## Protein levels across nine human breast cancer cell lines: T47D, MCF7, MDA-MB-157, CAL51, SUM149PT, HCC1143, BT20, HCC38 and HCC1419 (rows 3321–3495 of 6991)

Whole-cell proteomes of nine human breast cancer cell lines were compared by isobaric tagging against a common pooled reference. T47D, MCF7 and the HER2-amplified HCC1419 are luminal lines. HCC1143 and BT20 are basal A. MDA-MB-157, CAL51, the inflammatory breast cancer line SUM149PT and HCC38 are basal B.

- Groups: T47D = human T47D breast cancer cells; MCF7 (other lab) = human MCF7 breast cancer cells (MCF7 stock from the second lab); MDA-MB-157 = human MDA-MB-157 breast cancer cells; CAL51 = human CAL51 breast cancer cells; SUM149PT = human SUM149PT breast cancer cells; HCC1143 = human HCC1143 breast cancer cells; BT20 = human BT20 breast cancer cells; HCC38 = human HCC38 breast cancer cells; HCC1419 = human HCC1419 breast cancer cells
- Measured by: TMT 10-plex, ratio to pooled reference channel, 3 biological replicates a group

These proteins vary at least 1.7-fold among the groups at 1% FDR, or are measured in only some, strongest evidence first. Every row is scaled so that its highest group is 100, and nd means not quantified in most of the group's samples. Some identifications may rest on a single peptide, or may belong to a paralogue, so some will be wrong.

symbol,description,T47D,MCF7 (other lab),MDA-MB-157,CAL51,SUM149PT,HCC1143,BT20,HCC38,HCC1419
DHPS,Deoxyhypusine synthase,52,77,72,60,100,53,57,56,43
PRMT9,Protein arginine N-methyltransferase 9,50,60,49,72,43,60,100,64,80
RTF2,Replication termination factor 2,56,79,78,47,81,49,74,49,100
TARS1,"Threonine--tRNA ligase 1, cytoplasmic",49,46,71,55,57,67,100,65,87
MEAK7,MTOR-associated protein MEAK7,40,51,44,48,86,83,100,86,50
PFKL,"ATP-dependent 6-phosphofructokinase, liver type",61,100,63,46,51,81,69,49,62
CHST14,Carbohydrate sulfotransferase 14,87,43,88,66,66,40,100,49,38
DNMT3B,DNA (cytosine-5)-methyltransferase 3B,33,100,57,98,49,74,50,49,44
TRMT10C,tRNA methyltransferase 10 homolog C,100,68,64,61,80,62,94,45,65
GNG2,Guanine nucleotide-binding protein G(I)/G(S)/G(O) subunit gamma-2,27,25,100,37,40,37,33,40,34
RRM1,Ribonucleoside-diphosphate reductase large subunit,100,69,55,83,49,46,80,65,54
BCAR1,Breast cancer anti-estrogen resistance protein 1,57,49,71,63,44,47,100,66,55
FAM219B,Protein FAM219B,51,92,33,50,39,28,46,46,100
FAM91A1,Protein FAM91A1,61,64,64,44,71,75,50,66,100
OSGEPL1,"tRNA N6-adenosine threonylcarbamoyltransferase, mitochondrial",95,48,100,99,87,77,43,65,61
FKRP,Ribitol 5-phosphate transferase FKRP,30,37,35,42,31,66,66,100,39
CXorf38,Uncharacterized protein CXorf38,86,75,100,92,76,47,58,53,43
HEXA,Beta-hexosaminidase subunit alpha,43,93,71,50,46,46,73,54,100
SLC2A8,"Solute carrier family 2, facilitated glucose transporter member 8",30,35,27,45,27,29,34,24,100
RIT1,GTP-binding protein Rit1,47,43,74,39,72,59,58,60,100
BCAR3,Breast cancer anti-estrogen resistance protein 3,73,39,78,56,62,60,69,100,70
AR,Androgen receptor,97,53,35,27,26,32,33,28,100
TOR1A,Torsin-1A,71,77,64,58,59,52,100,54,45
HMOX2,Heme oxygenase 2,65,58,100,45,62,49,61,73,69
NT5C,"5'(3')-deoxyribonucleotidase, cytosolic type",100,60,91,33,48,55,49,50,67
DERA,Deoxyribose-phosphate aldolase,100,59,46,49,49,59,84,52,52
CYP20A1,Cytochrome P450 20A1,42,69,100,63,50,54,75,84,67
PTCD2,"Pentatricopeptide repeat-containing protein 2, mitochondrial",100,39,52,60,31,38,36,34,42
DHX29,ATP-dependent RNA helicase DHX29,90,72,69,75,53,47,48,100,64
COIL,Coilin,89,100,74,68,46,69,48,56,59
CIBAR1,CBY1-interacting BAR domain-containing protein 1,39,38,100,80,74,74,44,50,52
MIS18BP1,Mis18-binding protein 1,53,59,46,59,100,75,53,68,42
SDC1,Syndecan-1,36,42,46,53,35,41,89,39,100
TEFM,"Transcription elongation factor, mitochondrial",100,41,46,48,46,40,49,40,40
KIFBP,KIF-binding protein,100,58,48,54,63,62,44,55,56
TBC1D8,TBC1 domain family member 8,27,51,60,94,57,96,39,73,100
PIMREG,Protein PIMREG,35,42,78,54,68,89,100,50,54
SLC7A7,Y+L amino acid transporter 1,15,24,26,100,79,46,33,17,32
NUTF2,Nuclear transport factor 2,65,74,44,58,86,70,100,67,63
CORO2A,Coronin-2A,41,57,100,39,60,68,42,63,83
TCOF1,Treacle protein,76,65,86,86,100,65,73,70,44
PTRH2,"Peptidyl-tRNA hydrolase 2, mitochondrial",96,100,98,53,60,55,43,68,53
PCNA,Proliferating cell nuclear antigen,71,74,55,68,79,72,67,100,44
MROH1,Maestro heat-like repeat-containing protein family member 1,42,94,68,39,57,81,45,44,100
CDKN2AIP,CDKN2A-interacting protein,70,46,63,64,99,55,82,100,79
TUBE1,Tubulin epsilon chain,47,35,48,78,47,72,100,60,63
ULK3,Serine/threonine-protein kinase ULK3,55,100,62,51,39,47,47,52,54
SINHCAF,SIN3-HDAC complex-associated factor,41,65,35,78,100,67,72,54,38
SLC25A20,Mitochondrial carnitine/acylcarnitine carrier protein,100,44,48,35,36,37,40,57,51
SNAI2,Zinc finger protein SNAI2,18,18,100,22,40,36,83,31,22
CMSS1,Protein CMSS1,54,72,61,69,87,91,100,58,45
WNK2,Serine/threonine-protein kinase WNK2,41,68,74,63,78,75,78,100,47
ZRANB3,DNA annealing helicase and endonuclease ZRANB3,57,81,44,100,36,60,31,69,42
MAN1B1,"Endoplasmic reticulum mannosyl-oligosaccharide 1,2-alpha-mannosidase",74,71,58,50,56,52,82,46,100
MTA1,Metastasis-associated protein MTA1,68,92,100,58,67,88,53,68,46
ACYP1,Acylphosphatase-1,71,56,100,62,62,37,60,60,42
ABHD5,1-acylglycerol-3-phosphate O-acyltransferase ABHD5,100,61,48,55,54,29,60,45,84
NCS1,Neuronal calcium sensor 1,66,82,100,77,63,57,66,71,38
TSC22D4,TSC22 domain family protein 4,51,71,100,37,54,42,57,44,51
ANXA5,Annexin A5,63,45,100,53,76,62,83,74,65
STAU2,Double-stranded RNA-binding protein Staufen homolog 2,94,79,55,71,72,91,42,100,57
HDAC8,Histone deacetylase 8,44,40,100,60,57,57,45,45,60
FKBP14,Peptidyl-prolyl cis-trans isomerase FKBP14,46,39,100,59,45,49,75,74,40
PINX1,PIN2/TERF1-interacting telomerase inhibitor 1,50,51,44,98,61,54,40,100,36
PLXNA1,Plexin-A1,60,46,87,74,58,85,100,73,45
FADS2,Acyl-CoA 6-desaturase,29,27,27,95,70,100,28,58,34
TRAPPC6A,Trafficking protein particle complex subunit 6A,100,97,64,25,65,78,31,41,33
CARD16,Caspase recruitment domain-containing protein 16,76,23,100,34,66,33,27,36,28
RETREG2,Reticulophagy regulator 2,57,65,100,42,46,51,47,62,74
PAICS,Bifunctional phosphoribosylaminoimidazole carboxylase/phosphoribosylaminoimidazole succinocarboxamide synthetase,56,63,56,81,46,100,73,77,53
DNAJA3,"DnaJ homolog subfamily A member 3, mitochondrial",65,59,67,47,51,40,54,64,100
CHD1L,chromodomain helicase DNA binding protein 1-like,52,72,42,68,63,100,57,90,45
SPC25,Kinetochore protein Spc25,76,92,86,81,95,77,100,84,45
CHRAC1,Chromatin accessibility complex protein 1,64,67,45,58,45,100,59,39,61
TMEM222,Transmembrane protein 222,97,91,96,52,97,45,56,41,100
GLTP,Glycolipid transfer protein,63,91,53,52,42,54,50,58,100
HDAC6,Protein deacetylase HDAC6,83,50,100,49,69,55,58,44,71
LURAP1L,Leucine rich adaptor protein 1-like,100,60,47,29,43,28,26,38,57
MT-CO2,Cytochrome c oxidase subunit 2,92,80,48,71,54,59,41,44,100
TOM1L1,TOM1-like protein 1,100,78,53,64,43,72,67,59,86
ASF1B,Histone chaperone ASF1B,44,100,68,55,85,47,44,65,35
CDC37L1,Hsp90 co-chaperone Cdc37-like 1,58,53,70,45,59,48,53,100,48
ERCC5,DNA excision repair protein ERCC-5,86,52,100,67,44,56,100,58,68
ZFAND1,AN1-type zinc finger protein 1,36,41,58,50,45,78,46,59,100
FAM98C,Protein FAM98C,48,85,68,52,38,60,42,40,100
BLTP2,Bridge-like lipid transfer protein family member 2,72,58,45,49,45,51,46,55,100
LUC7L,Putative RNA-binding protein Luc7-like 1,49,89,64,100,54,53,39,56,55
PLK1,Serine/threonine-protein kinase PLK1,55,57,66,100,83,57,73,86,46
ELMO2,Engulfment and cell motility protein 2,43,48,100,84,61,57,56,82,85
MAL2,Protein MAL2,61,76,39,30,50,73,55,68,100
NBAS,NBAS subunit of NRZ tethering complex,65,53,77,66,45,55,69,53,100
SCAMP4,Secretory carrier-associated membrane protein 4,69,62,62,70,43,75,53,68,100
SSX2IP,Afadin- and alpha-actinin-binding protein,39,44,36,60,54,57,75,100,66
DOCK4,Dedicator of cytokinesis protein 4,39,33,100,68,66,56,34,36,68
YWHAQ,14-3-3 protein theta,47,68,100,53,88,74,64,48,67
RALGAPB,Ral GTPase-activating protein subunit beta,78,61,53,45,56,54,58,54,100
RUSF1,RUS family member 1,60,56,51,40,48,51,57,64,100
ZCCHC7,Zinc finger CCHC domain-containing protein 7,47,61,50,100,65,77,54,63,39
ATP9B,Probable phospholipid-transporting ATPase IIB,75,45,51,70,42,92,46,100,60
PDIA6,Protein disulfide-isomerase A6,46,81,96,82,100,80,77,60,65
HK2,Hexokinase-2,41,46,64,66,89,57,87,54,100
POLB,DNA polymerase beta,100,46,67,52,75,63,60,84,75
SZT2,KICSTOR complex protein SZT2,79,57,62,35,57,63,49,61,100
PLGRKT,Plasminogen receptor (KT),76,40,62,51,75,55,48,100,49
RAP2B,Ras-related protein Rap-2b,47,78,53,46,99,100,58,87,70
FTH1,Ferritin heavy chain,50,100,59,64,94,51,52,71,45
CD46,Membrane cofactor protein,73,46,50,50,70,63,100,77,57
BSDC1,BSD domain-containing protein 1,59,60,62,45,69,47,66,87,100
FIGNL1,Fidgetin-like protein 1,91,71,66,76,84,68,100,69,45
LNPK,Endoplasmic reticulum junction formation protein lunapark,63,63,90,47,58,53,87,58,100
ALDOA,Fructose-bisphosphate aldolase A,57,77,47,48,51,52,49,53,100
CFAP97,Cilia- and flagella-associated protein 97,59,39,61,84,100,54,59,59,48
DDX39A,ATP-dependent RNA helicase DDX39A,59,57,100,45,55,62,62,58,45
SAMD12,Sterile alpha motif domain-containing protein 12,57,68,36,36,77,70,100,76,37
CENPF,Centromere protein F,81,48,100,83,89,98,99,79,55
FAM221A,Protein FAM221A,49,51,59,100,32,34,27,35,31
ZBTB7B,Zinc finger and BTB domain-containing protein 7B,78,74,37,49,55,58,81,56,100
WIPI2,WD repeat domain phosphoinositide-interacting protein 2,71,66,100,44,62,50,78,50,68
CISD3,CDGSH iron sulfur domain 3,100,41,59,46,55,33,45,43,54
ALKBH3,Alpha-ketoglutarate-dependent dioxygenase alkB homolog 3,100,45,67,26,72,52,65,51,63
NUCB1,Nucleobindin-1,100,87,75,65,56,68,61,76,44
BARD1,BRCA1-associated RING domain protein 1,73,75,63,100,59,73,60,58,38
SP2,Transcription factor Sp2,55,78,42,62,64,79,47,52,100
MGAT5,"Alpha-1,6-mannosylglycoprotein 6-beta-N-acetylglucosaminyltransferase A",67,100,42,57,51,57,66,46,55
DUSP10,Dual specificity protein phosphatase 10,41,39,54,39,100,65,44,50,52
SECISBP2L,Selenocysteine insertion sequence-binding protein 2-like,57,57,53,59,64,47,76,46,100
INCENP,Inner centromere protein,58,62,61,79,100,75,69,72,45
KLF3,Krueppel-like factor 3,31,61,33,100,68,74,54,50,83
CIRBP,Cold-inducible RNA-binding protein,92,100,61,73,55,91,47,65,61
MRM1,mitochondrial rRNA methyltransferase 1 homolog (S. cerevisiae),100,34,58,50,54,37,52,58,31
DNAJB5,DnaJ homolog subfamily B member 5,33,35,100,67,32,39,28,34,26
POGLUT2,Protein O-glucosyltransferase 2,83,36,100,79,41,41,37,65,36
SMAP2,Stromal membrane-associated protein 2,54,56,100,46,46,40,42,49,83
MIGA2,Mitoguardin 2,59,71,48,37,65,40,100,42,51
PREP,Prolyl endopeptidase,50,54,55,45,57,60,100,62,61
MATK,Megakaryocyte-associated tyrosine-protein kinase,35,79,100,38,60,71,94,39,51
CDR2L,Cerebellar degeneration-related protein 2-like,73,46,100,85,54,70,59,47,76
SH3D19,SH3 domain-containing protein 19,41,40,59,62,52,45,100,60,56
TMEM175,Endosomal/lysosomal proton channel TMEM175,100,48,65,38,30,45,44,41,58
BCAP29,B-cell receptor-associated protein 29,47,86,100,57,99,65,65,67,57
NUDT5,ADP-sugar pyrophosphatase,100,64,78,55,68,75,67,90,46
PDHA1,"Pyruvate dehydrogenase E1 component subunit alpha, somatic form, mitochondrial",100,49,58,61,53,54,56,45,64
CDC45,Cell division control protein 45 homolog,54,76,53,83,100,98,64,92,42
WDR45,WD repeat domain phosphoinositide-interacting protein 4,96,54,100,52,81,66,82,40,62
TARS2,"Threonine--tRNA ligase, mitochondrial",53,73,62,44,55,100,57,48,66
CHST12,Carbohydrate sulfotransferase 12,50,49,100,47,37,34,29,38,49
TCF20,Transcription factor 20,46,47,50,59,70,100,63,74,55
PLEKHG6,Pleckstrin homology domain-containing family G member 6,38,51,30,28,70,47,53,40,100
AP1B1,AP-1 complex subunit beta-1,69,84,54,52,57,62,73,47,100
NIPAL3,NIPA-like protein 3,54,32,36,27,67,55,59,33,100
SLC12A6,Solute carrier family 12 member 6,75,61,73,35,100,67,82,62,61
SERF2,Small EDRK-rich factor 2,91,73,53,54,66,58,47,42,100
TBX3,T-box transcription factor TBX3,39,40,92,33,36,70,55,79,100
APEX2,DNA-(apurinic or apyrimidinic site) endonuclease 2,54,57,40,55,100,45,56,44,29
TGOLN2,Trans-Golgi network integral membrane protein 2,68,86,97,84,45,45,100,57,74
ELMOD2,ELMO domain-containing protein 2,68,60,68,70,44,53,50,52,100
ERC1,ELKS/Rab6-interacting/CAST family member 1,61,47,54,61,73,74,95,100,63
RAB32,Ras-related protein Rab-32,63,47,100,60,87,99,79,95,42
FAM136A,Protein FAM136A,46,94,66,100,81,75,87,65,65
METTL5,rRNA N(6)-adenosine-methyltransferase METTL5,66,57,57,100,80,64,71,66,43
IQGAP3,Ras GTPase-activating-like protein IQGAP3,46,57,62,55,63,100,52,60,46
LGALSL,Galectin-related protein,52,43,70,61,48,100,73,55,66
ZNRF1,E3 ubiquitin-protein ligase ZNRF1,77,100,45,46,29,49,59,38,42
DIAPH1,Protein diaphanous homolog 1,70,63,67,47,100,78,88,85,47
GNPDA2,Glucosamine-6-phosphate deaminase 2,89,38,100,69,68,41,72,76,94
TNRC6B,Trinucleotide repeat-containing gene 6B protein,57,46,65,68,76,100,57,51,82
PAFAH1B1,Platelet-activating factor acetylhydrolase IB subunit beta,59,46,69,64,80,72,100,53,69
SPTLC2,Serine palmitoyltransferase 2,100,69,72,89,49,54,47,62,77
MAF1,Repressor of RNA polymerase III transcription MAF1 homolog,47,42,42,22,31,42,34,27,100
TBC1D1,TBC1 domain family member 1,66,76,49,49,61,72,100,61,44
HMBS,hydroxymethylbilane synthase,91,81,71,100,79,65,70,67,44
AKR1C2,Aldo-keto reductase family 1 member C2,17,51,14,36,32,31,31,100,21
NENF,Neudesin,71,53,83,47,67,100,50,72,80
SIX1,Homeobox protein SIX1,29,42,45,79,100,94,40,51,59
SLC26A2,Sulfate transporter,59,50,94,93,56,58,52,100,29